# Polar metabolites across ten brain regions of aged C57BL/6N mice (HILIC positive mode)

Ten anatomical regions were dissected from the brains of 92-week-old male and female wild-type C57BL/6N mice after perfusion with saline. Polar metabolites were extracted and measured by hydrophilic interaction chromatography with positive-mode mass spectrometry. The basal ganglia sample covers the caudate putamen and basal forebrain.

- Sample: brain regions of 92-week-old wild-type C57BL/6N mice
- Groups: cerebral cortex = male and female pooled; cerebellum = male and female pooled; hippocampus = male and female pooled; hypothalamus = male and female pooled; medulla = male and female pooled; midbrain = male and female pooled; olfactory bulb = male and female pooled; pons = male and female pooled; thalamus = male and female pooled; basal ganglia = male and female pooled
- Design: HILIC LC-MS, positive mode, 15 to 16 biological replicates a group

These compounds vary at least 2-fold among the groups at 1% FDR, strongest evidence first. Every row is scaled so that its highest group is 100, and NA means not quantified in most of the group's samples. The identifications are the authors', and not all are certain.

| Name | cerebral cortex | cerebellum | hippocampus | hypothalamus | medulla | midbrain | olfactory bulb | pons | thalamus | basal ganglia |
| --- | --- | --- | --- | --- | --- | --- | --- | --- | --- | --- |
| 3-Methoxytyramine | <1 | <1 | <1 | 2 | <1 | <1 | 3 | <1 | 4 | 100 |
| N-Acetylneuraminic acid | 94 | 5 | 92 | 75 | <1 | 16 | 83 | <1 | 31 | 100 |
| Sphingosine 1-phosphate | 2 | 55 | 4 | 8 | 100 | 11 | <1 | 66 | 52 | 31 |
| 3'-Sialyl-N-acetyllactosamine | 92 | 11 | 90 | 68 | <1 | 20 | 87 | 2 | 33 | 100 |
| Hexose phosphate | 6 | 39 | 100 | 57 | 49 | 59 | 25 | 55 | 37 | 13 |
| Ile-Pro-Arg | 26 | 23 | 16 | 44 | 52 | 71 | 6 | 100 | 71 | 21 |
| Carnosine | 9 | 9 | 8 | 8 | 14 | 10 | 100 | 11 | 10 | 13 |
| Ala-Gln | 10 | 12 | 10 | 9 | 17 | 9 | 100 | 10 | 9 | 12 |
| Methylhistamine | 31 | 14 | 34 | 100 | 10 | 33 | 28 | 18 | 45 | 52 |
| Arg-Thr | 11 | 18 | <1 | 40 | 83 | 98 | 11 | 100 | 32 | <1 |
| N-Acetylaspartylglutamic acid | 16 | 42 | 16 | 44 | 100 | 57 | 27 | 73 | 47 | 16 |
| Xanthine | 41 | 12 | 21 | 37 | 27 | 52 | 100 | 34 | 40 | 34 |
| Thr-Thr | 49 | 53 | 25 | 56 | 100 | 77 | 13 | 95 | 61 | 28 |
| Taurine | 57 | 49 | 49 | 25 | 25 | 22 | 100 | 22 | 32 | 68 |
| Tyr-Leu | 36 | 19 | 1 | 9 | 100 | 9 | 5 | 71 | 32 | 50 |
| Deoxycytidine | 41 | 17 | 40 | 9 | 9 | 19 | 100 | 8 | 13 | 26 |
| GABA | 31 | 29 | 24 | 48 | 26 | 46 | 100 | 24 | 40 | 32 |
| CAR 6:0 | 40 | <1 | <1 | 38 | <1 | <1 | <1 | <1 | <1 | 100 |
| Ergothioneine | 30 | 100 | 21 | 39 | 59 | 41 | 25 | 43 | 39 | 35 |
| 3-Carboxypropyl trimethylammonium | 92 | 54 | 82 | 43 | 31 | 31 | 58 | 25 | 55 | 100 |
| Malonylcarnitine | 33 | 100 | 32 | 27 | 58 | 36 | 26 | 49 | 40 | 41 |
| N6-Methyllysine | 38 | 70 | 37 | 45 | 100 | 62 | 30 | 83 | 60 | 45 |
| gamma-Glutamylleucine | 32 | 100 | 31 | 43 | 57 | 45 | 98 | 49 | 44 | 42 |
| Thr-Pro-Arg | 22 | 21 | 19 | 36 | 82 | 64 | 8 | 100 | 65 | 20 |
| IMP | 50 | 100 | 66 | 31 | 53 | 16 | 33 | 14 | 16 | 36 |
| N-Methylglutamic acid | 74 | 100 | 46 | 56 | 37 | 42 | 58 | 26 | 35 | 48 |
| Homoarginine | 100 | 51 | 80 | 48 | 34 | 47 | 73 | 33 | 49 | 93 |
| Glycine | 39 | 44 | 34 | 39 | 100 | 51 | 33 | 74 | 39 | 34 |
| Ser-Lys | 25 | 49 | 12 | 27 | 90 | 56 | 15 | 100 | 51 | 17 |
| NAD+ | 93 | 31 | 8 | 12 | 10 | 15 | 56 | 9 | 21 | 100 |
| N-Acetyllactosamine | 35 | 37 | 36 | 45 | 100 | 44 | 75 | 47 | 41 | 50 |
| Pantothenic acid | 31 | 75 | 26 | 42 | 33 | 33 | 100 | 29 | 33 | 37 |
| Stachydrine | 40 | 76 | 38 | 51 | 100 | 78 | 65 | 76 | 69 | 60 |
| Phosphoethanolamine | 80 | 40 | 63 | 93 | 53 | 78 | 71 | 56 | 69 | 100 |
| 1-Methylnicotinamide | 64 | 33 | 100 | 59 | 37 | 32 | 80 | 29 | 39 | 70 |
| Acetylcholine | 74 | 18 | 92 | 81 | 66 | 61 | 63 | 46 | 83 | 100 |
| Pro-Met | 35 | 33 | 20 | 33 | 83 | 46 | 15 | 100 | 73 | 33 |
| Asparaginyl-arginine | 15 | 59 | 2 | 100 | 44 | 89 | 2 | 49 | 7 | 4 |
| CAR 3:0 | 41 | 100 | 23 | 59 | 55 | 41 | 54 | 35 | 36 | 53 |
| N-Monomethylarginine | 40 | 49 | 28 | 53 | 66 | 89 | 28 | 100 | 91 | 28 |
| N-Acetyllysine | 68 | 79 | 58 | 57 | 43 | 48 | 100 | 43 | 54 | 65 |
| Ser-Ala | 74 | 54 | 45 | 100 | 85 | 99 | 33 | 98 | 75 | 48 |
| Phe-Arg | 50 | 49 | <1 | 36 | 100 | 38 | 28 | 100 | 36 | 26 |
| Histamine | 20 | 8 | 11 | 100 | 10 | 34 | 11 | 26 | 37 | 77 |
| Stearoyl ethanolamide | 1 | 62 | 9 | 1 | 100 | 1 | 1 | 82 | 85 | 1 |
| Arg-Glu | 50 | 6 | 85 | 2 | 4 | 100 | 66 | 24 | 49 | 7 |
| UMP | 48 | 100 | 80 | 29 | 62 | 23 | 50 | 19 | 24 | 53 |
| Arginine | 58 | 67 | 57 | 82 | 90 | 85 | 40 | 100 | 92 | 56 |
| GMP | 55 | 100 | 88 | 43 | 68 | 18 | 29 | 18 | 22 | 44 |
| Lys-Gln | 11 | 28 | 15 | 43 | 57 | 90 | 26 | 100 | 23 | 4 |
| Gly-Arg | 32 | 46 | 18 | 59 | 77 | 81 | 35 | 100 | 62 | 33 |
| gamma-Glutamylglutamine | 80 | 100 | 48 | 48 | 21 | 30 | 40 | 21 | 46 | 69 |
| Lathosterol | 26 | 31 | 27 | 26 | 100 | 39 | 19 | 62 | 52 | 32 |
| Arginyl-alanine | 44 | 44 | 31 | 49 | 89 | 54 | 35 | 100 | 58 | 37 |
| Ser-Arg | 25 | 50 | 29 | 42 | 100 | 60 | 27 | 81 | 42 | 27 |
| Turanose | 36 | 20 | 87 | 57 | 84 | 76 | 67 | 76 | 72 | 100 |
| Val-His | 96 | 67 | 47 | 85 | 96 | 75 | 14 | 100 | 53 | 70 |
| Butyrylcarnitine or Isobutyrylcarnitine | 37 | 42 | 34 | 52 | 39 | 32 | 23 | 29 | 40 | 100 |
| Phe-Lys | 39 | 60 | 13 | 17 | 90 | 37 | 13 | 100 | 38 | 23 |
| Arg-Asp | 44 | 47 | 41 | 54 | 53 | 79 | 45 | 100 | 59 | 19 |
| N-Methylvaline | 71 | 67 | 52 | 100 | 67 | 99 | 48 | 97 | 79 | 50 |
| Citrulline | 59 | 100 | 49 | 35 | 68 | 56 | 81 | 69 | 51 | 58 |
| AMP | 48 | 88 | 73 | 32 | 100 | 24 | 37 | 26 | 26 | 44 |
| 4-Aminobenzoic acid | 43 | 100 | 48 | 84 | 92 | 51 | 28 | 69 | 66 | 72 |
| Nicotinamide riboside | 100 | 81 | 51 | 45 | 58 | 59 | 85 | 49 | 70 | 80 |
| Putrescine | 38 | 65 | 49 | 57 | 73 | 56 | 100 | 76 | 54 | 49 |
| Val-Arg | 50 | 75 | 28 | 80 | 83 | 100 | 26 | 85 | 64 | 30 |
| Lys-Ala | 51 | 41 | 42 | 50 | 100 | 63 | 55 | 77 | 75 | 53 |
| CAR 5:0 | 59 | 62 | 66 | 60 | 91 | 44 | 45 | 65 | 79 | 100 |
| Thr-Gln | 63 | 59 | 47 | 100 | 81 | 80 | 26 | 97 | 68 | 46 |
| Pro-Gln | 63 | 49 | 55 | 100 | 55 | 82 | 63 | 83 | 85 | 52 |
| CAR 4:0;OH | 65 | 89 | 77 | 99 | 100 | 99 | 45 | 88 | 85 | 100 |
| TMAO | 40 | 36 | 38 | 38 | 50 | 44 | 100 | 38 | 49 | 43 |
| CMP | 56 | 100 | 69 | 47 | 66 | 48 | 71 | 33 | 38 | 51 |
| N8-Acetylspermidine | 39 | 60 | 54 | 52 | 76 | 43 | 100 | 68 | 42 | 56 |
| Glycerophosphocholine | 48 | 63 | 52 | 100 | 58 | 71 | 28 | 39 | 52 | 83 |
| 3-Methylcrotonylglycine | 76 | 27 | 43 | 82 | 28 | 73 | 100 | 25 | 50 | 68 |
| Alanyl-isoleucine | 50 | 45 | 19 | 54 | 100 | 46 | 21 | 85 | 42 | 34 |
| Argininosuccinic acid | 61 | 82 | 45 | 68 | 90 | 100 | 49 | 99 | 98 | 51 |
| Palmitoyl ethanolamide | 43 | 58 | 36 | 61 | 80 | 74 | 37 | 87 | 100 | 45 |
| Gly-Lys | 55 | 100 | 26 | 65 | 89 | 81 | 69 | 86 | 51 | 36 |
| Sucrose | 54 | 31 | 98 | 59 | 100 | 85 | 76 | 90 | 65 | 94 |
| Sphingosine | 65 | 79 | 68 | 87 | 46 | 79 | 40 | 94 | 100 | 75 |
| Glutathione | 100 | 63 | 76 | 36 | 48 | 36 | 48 | 42 | 40 | 89 |
| Ala-Ser | 51 | 54 | 35 | 72 | 100 | 93 | 43 | 97 | 74 | 50 |
| Galactosamine 1-phosphate | 79 | 61 | 70 | 52 | 40 | 64 | 100 | 38 | 50 | 60 |
| p-Toluenesulfonic acid | 44 | 68 | 33 | 46 | 72 | 62 | 50 | 57 | 100 | 67 |
| Glutathione disulfide | 75 | 72 | 82 | 54 | 54 | 42 | 88 | 46 | 58 | 100 |
| Pro-Asn | 77 | 61 | 59 | 100 | 65 | 95 | 70 | 73 | 71 | 49 |
| His-Pro | 61 | 63 | 67 | 100 | 74 | 63 | 44 | 68 | 66 | 96 |

3-Methoxytyramine, a breakdown product of dopamine, is essentially confined to the basal ganglia, which hold the dense dopaminergic terminals of the striatum. Glycine, the main inhibitory transmitter of the brainstem, peaks in the medulla with the pons next, as does N-acetylaspartylglutamate. Carnosine and Ala-Gln are highest in the olfactory bulb, while free sialic acid and sialyl-N-acetyllactosamine are barely detected in the medulla and pons.